**Lipids in mouse bronchoalveolar lavage fluid over four weeks after bleomycin lung injury**

Male C57BL/6 mice were given intratracheal bleomycin or saline. Bronchoalveolar lavage fluid was collected 1, 2 or 4 weeks afterwards, cleared of cells, and its lipid-range metabolites were measured by untargeted reversed-phase LC-MS. Lavage fluid carries pulmonary surfactant, which is largely phosphatidylcholine, together with material from airspace cells and any plasma that leaks in after injury.

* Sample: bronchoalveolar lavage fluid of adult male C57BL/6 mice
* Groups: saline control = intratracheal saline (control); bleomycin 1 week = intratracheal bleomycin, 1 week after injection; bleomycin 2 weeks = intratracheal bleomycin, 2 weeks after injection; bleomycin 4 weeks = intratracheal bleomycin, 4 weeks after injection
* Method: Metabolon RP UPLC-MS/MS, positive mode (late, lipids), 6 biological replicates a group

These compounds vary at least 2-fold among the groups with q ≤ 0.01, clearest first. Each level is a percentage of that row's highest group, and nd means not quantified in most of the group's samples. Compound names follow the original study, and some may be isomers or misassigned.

| Molecule | saline control | bleomycin 1 week | bleomycin 2 weeks | bleomycin 4 weeks |
| --- | --- | --- | --- | --- |
| LPC 16:1 (tentative) | 3 | 38 | 100 | 29 |
| CAR 20:4 | 3 | 62 | 100 | 29 |
| LPC 18:1 | 5 | 39 | 100 | 17 |
| LPC 18:2 | 5 | 63 | 100 | 18 |
| LPC 20:4 (tentative) | 4 | 69 | 100 | 17 |
| CAR 14:1 (tentative) | 6 | 51 | 100 | 43 |
| CAR 18:1 | 6 | 63 | 100 | 41 |
| Cer 18:0;O2/16:0 | 8 | 36 | 74 | 100 |
| CAR 16:1 (tentative) | 6 | 52 | 100 | 45 |
| LPC 16:0 | 9 | 61 | 100 | 29 |
| Cer 42:3;O2 (tentative) | 9 | 54 | 100 | 74 |
| CAR 18:2 (tentative) | 6 | 76 | 100 | 42 |
| HexCer 18:1;O2/16:0 | 9 | 61 | 100 | 64 |
| CAR 16:0 | 11 | 59 | 100 | 64 |
| SM 18:2;O2/16:0 or SM 18:1;O2/16:1 (tentative) | 10 | 63 | 100 | 57 |
| LPC 18:0 | 11 | 71 | 100 | 26 |
| CAR 12:0 | 15 | 58 | 91 | 100 |
| SM 18:0;O2/16:0 (tentative) | 13 | 64 | 100 | 50 |
| SM 42:3;O2 (tentative) | 12 | 66 | 100 | 60 |
| Cholesterol | 27 | 49 | 100 | 98 |
| PC 14:0/20:4 (tentative) | 25 | 37 | 55 | 100 |
| DG 16:0_20:4 (tentative) | 22 | 100 | 50 | 41 |
| SM 18:1;O2/18:0 | 24 | 81 | 100 | 35 |
| Cholest-4-en-3-one | 38 | 47 | 77 | 100 |
| SM 38:1;O2 (tentative) | 43 | 100 | 92 | 55 |
| Sphingadienine | 47 | 59 | 66 | 100 |

Lysophosphatidylcholines and long-chain acylcarnitines rise sharply and peak two weeks after bleomycin. Several ceramides, sphingomyelins and cholesterol stay high, or are highest, at four weeks. Lysophospholipids and acylcarnitines point to phospholipid turnover and altered fatty acid oxidation in the injured lung.